## Proteome of mouse Wdr74-knockout and control pre-implantation embryos from the 4-cell to the morula stage

Mouse embryos lacking Wdr74 were made with CRISPR-Cas9 and collected alongside control embryos at the 4-cell, 8-cell and morula stages, with the zona pellucida removed before analysis. Wdr74 is a WD-repeat protein needed for maturation of the large ribosomal subunit, so its loss is expected to impair ribosome production once the embryo's own genome takes over from maternal stores. Early cleavage-stage embryos rely heavily on maternally deposited proteins, while the morula increasingly depends on newly made ones.

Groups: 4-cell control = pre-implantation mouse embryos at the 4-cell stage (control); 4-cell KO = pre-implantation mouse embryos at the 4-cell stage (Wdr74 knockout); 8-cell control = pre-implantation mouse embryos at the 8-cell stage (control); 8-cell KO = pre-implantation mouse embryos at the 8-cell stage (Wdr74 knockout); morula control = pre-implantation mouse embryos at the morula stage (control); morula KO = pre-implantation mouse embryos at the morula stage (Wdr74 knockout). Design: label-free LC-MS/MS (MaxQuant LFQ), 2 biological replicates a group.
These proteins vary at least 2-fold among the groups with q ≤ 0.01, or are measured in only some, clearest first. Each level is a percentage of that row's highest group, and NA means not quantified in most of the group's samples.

H2bc7/Hist1h2bp/H2bc3/… (Histone H2B type 1-F/J/L): 4-cell control = 4, 4-cell KO = 5, 8-cell control = 7, 8-cell KO = 5, morula control = 100, morula KO = 60; Rps14 (Small ribosomal subunit protein uS11): 4-cell control = NA, 4-cell KO = 5, 8-cell control = 13, 8-cell KO = 9, morula control = 100, morula KO = 37; H3c2/H3c1/H3-3a/… (Histone H3.2): 4-cell control = 6, 4-cell KO = 6, 8-cell control = 10, 8-cell KO = 8, morula control = 100, morula KO = 59; H4c1 (Histone H4): 4-cell control = NA, 4-cell KO = 4, 8-cell control = 4, 8-cell KO = 4, morula control = 100, morula KO = 50; Gpd1l (Glycerol-3-phosphate dehydrogenase 1-like protein): 4-cell control = 8, 4-cell KO = 7, 8-cell control = 13, 8-cell KO = 11, morula control = 100, morula KO = 26; Rab3gap1 (Rab3 GTPase-activating protein catalytic subunit): 4-cell control = 78, 4-cell KO = 100, 8-cell control = 60, 8-cell KO = 87, morula control = 8, morula KO = 36; Rps19 (Small ribosomal subunit protein eS19): 4-cell control = 10, 4-cell KO = 9, 8-cell control = 8, 8-cell KO = 8, morula control = 100, morula KO = 57; Pdia4 (Protein disulfide-isomerase A4): 4-cell control = 85, 4-cell KO = 100, 8-cell control = 66, 8-cell KO = 79, morula control = 9, morula KO = 15; Alpg (Alkaline phosphatase, germ cell type): 4-cell control = 8, 4-cell KO = 10, 8-cell control = 17, 8-cell KO = 15, morula control = 100, morula KO = 36; Hprt1 (Hypoxanthine-guanine phosphoribosyltransferase): 4-cell control = 12, 4-cell KO = 11, 8-cell control = 14, 8-cell KO = 14, morula control = 100, morula KO = 54; Rps3 (Small ribosomal subunit protein uS3): 4-cell control = 12, 4-cell KO = 14, 8-cell control = 15, 8-cell KO = 11, morula control = 100, morula KO = 41; Rpl27 (Large ribosomal subunit protein eL27): 4-cell control = 6, 4-cell KO = 7, 8-cell control = 8, 8-cell KO = 9, morula control = 100, morula KO = 41; Spr (Sepiapterin reductase): 4-cell control = 100, 4-cell KO = 82, 8-cell control = 82, 8-cell KO = 85, morula control = 12, morula KO = 15; Set (Protein SET): 4-cell control = 15, 4-cell KO = 10, 8-cell control = 16, 8-cell KO = 9, morula control = 100, morula KO = 36.
Rps16 (Small ribosomal subunit protein uS9): 4-cell control = 16, 4-cell KO = 11, 8-cell control = 20, 8-cell KO = 14, morula control = 100, morula KO = 30; Rps11 (Small ribosomal subunit protein uS17): 4-cell control = NA, 4-cell KO = 9, 8-cell control = 11, 8-cell KO = NA, morula control = 100, morula KO = 41; Rps12 (Small ribosomal subunit protein eS12): 4-cell control = 16, 4-cell KO = 12, 8-cell control = 15, 8-cell KO = 16, morula control = 100, morula KO = 54; Cad (Multifunctional protein CAD): 4-cell control = NA, 4-cell KO = 9, 8-cell control = 13, 8-cell KO = 11, morula control = 100, morula KO = 16; Rab3gap2 (Rab3 GTPase-activating protein non-catalytic subunit): 4-cell control = 100, 4-cell KO = 88, 8-cell control = 97, 8-cell KO = 95, morula control = 13, morula KO = 74; Rpl6 (Large ribosomal subunit protein eL6): 4-cell control = NA, 4-cell KO = NA, 8-cell control = NA, 8-cell KO = NA, morula control = 100, morula KO = 9; Rpl11 (Large ribosomal subunit protein uL5): 4-cell control = 20, 4-cell KO = 14, 8-cell control = 18, 8-cell KO = 22, morula control = 100, morula KO = 29; Nme2 (Nucleoside diphosphate kinase B): 4-cell control = NA, 4-cell KO = 16, 8-cell control = 17, 8-cell KO = 26, morula control = 100, morula KO = 58; Phgdh (D-3-phosphoglycerate dehydrogenase): 4-cell control = 23, 4-cell KO = 17, 8-cell control = 26, 8-cell KO = 22, morula control = 100, morula KO = 57; Rps25 (Small ribosomal subunit protein eS25): 4-cell control = 15, 4-cell KO = 13, 8-cell control = 16, 8-cell KO = 21, morula control = 100, morula KO = 51; Pdia3 (Protein disulfide-isomerase A3): 4-cell control = 99, 4-cell KO = 100, 8-cell control = 80, 8-cell KO = 89, morula control = 22, morula KO = 33; Ddx5 (Probable ATP-dependent RNA helicase DDX5): 4-cell control = 22, 4-cell KO = 24, 8-cell control = 22, 8-cell KO = 25, morula control = 100, morula KO = 58; Rps17 (Small ribosomal subunit protein eS17): 4-cell control = 14, 4-cell KO = 13, 8-cell control = 19, 8-cell KO = 22, morula control = 100, morula KO = 56; Gyg1 (Glycogenin-1): 4-cell control = 96, 4-cell KO = 81, 8-cell control = 91, 8-cell KO = 100, morula control = 17, morula KO = 21.
Hsp90ab1 (Heat shock protein HSP 90-beta): 4-cell control = 27, 4-cell KO = 24, 8-cell control = 28, 8-cell KO = 28, morula control = 100, morula KO = 69; Serbp1 (SERPINE1 mRNA-binding protein 1): 4-cell control = 16, 4-cell KO = 19, 8-cell control = 27, 8-cell KO = 23, morula control = 100, morula KO = 49; Calr (Calreticulin): 4-cell control = 100, 4-cell KO = 93, 8-cell control = 78, 8-cell KO = 77, morula control = 24, morula KO = 40; Ncl (Nucleolin): 4-cell control = 22, 4-cell KO = 20, 8-cell control = 23, 8-cell KO = 21, morula control = 100, morula KO = 57; Nub1 (NEDD8 ultimate buster 1): 4-cell control = 23, 4-cell KO = 19, 8-cell control = 30, 8-cell KO = 26, morula control = 100, morula KO = 77; Trim43a (Tripartite motif-containing protein 43A): 4-cell control = 18, 4-cell KO = 17, 8-cell control = 19, 8-cell KO = 26, morula control = 100, morula KO = 55; Hnrnpa2b1 (Heterogeneous nuclear ribonucleoproteins A2/B1): 4-cell control = 25, 4-cell KO = 28, 8-cell control = 33, 8-cell KO = 23, morula control = 100, morula KO = 45; Ube2g1 (Ubiquitin-conjugating enzyme E2 G1): 4-cell control = 100, 4-cell KO = 75, 8-cell control = 71, 8-cell KO = 88, morula control = 23, morula KO = 25; Hnrnpab (Heterogeneous nuclear ribonucleoprotein A/B): 4-cell control = 24, 4-cell KO = 25, 8-cell control = 28, 8-cell KO = 22, morula control = 100, morula KO = 36; Rhpn2 (Rhophilin-2): 4-cell control = 92, 4-cell KO = 96, 8-cell control = 91, 8-cell KO = 100, morula control = 23, morula KO = 64; Eif3c (Eukaryotic translation initiation factor 3 subunit C): 4-cell control = 26, 4-cell KO = 28, 8-cell control = 31, 8-cell KO = 34, morula control = 100, morula KO = 55; Atp6v1g1 (V-type proton ATPase subunit G 1): 4-cell control = 100, 4-cell KO = 70, 8-cell control = 85, 8-cell KO = 73, morula control = 28, morula KO = 26; Pdxk (Pyridoxal kinase): 4-cell control = 29, 4-cell KO = 29, 8-cell control = 36, 8-cell KO = 27, morula control = 100, morula KO = 46; Rplp0 (Large ribosomal subunit protein uL10): 4-cell control = 32, 4-cell KO = 29, 8-cell control = 33, 8-cell KO = 34, morula control = 100, morula KO = 39.
Hsp90b1 (Endoplasmin): 4-cell control = 87, 4-cell KO = 95, 8-cell control = 81, 8-cell KO = 100, morula control = 36, morula KO = 58; Hspa5 (Endoplasmic reticulum chaperone BiP): 4-cell control = 100, 4-cell KO = 100, 8-cell control = 81, 8-cell KO = 90, morula control = 41, morula KO = 52; Impdh2 (Inosine-5'-monophosphate dehydrogenase 2): 4-cell control = 44, 4-cell KO = 41, 8-cell control = 47, 8-cell KO = 44, morula control = 100, morula KO = 72; Oas1d (Inactive 2'-5'-oligoadenylate synthase 1D): 4-cell control = 98, 4-cell KO = 100, 8-cell control = 91, 8-cell KO = 85, morula control = 40, morula KO = 41; Fbxw15 (F-box/WD repeat-containing protein 15): 4-cell control = 100, 4-cell KO = 100, 8-cell control = 95, 8-cell KO = 97, morula control = 53, morula KO = 46.

Many ribosomal proteins, core histones and embryonic alkaline phosphatase (Alpg) peak in control morulae and are lower in Wdr74-knockout morulae. Rpl6 shows a steep drop, falling to about a tenth of the control level. The ER chaperones Pdia3, Pdia4 and calreticulin show the opposite trend: they are highest at the 4- and 8-cell stages and fall in the morula.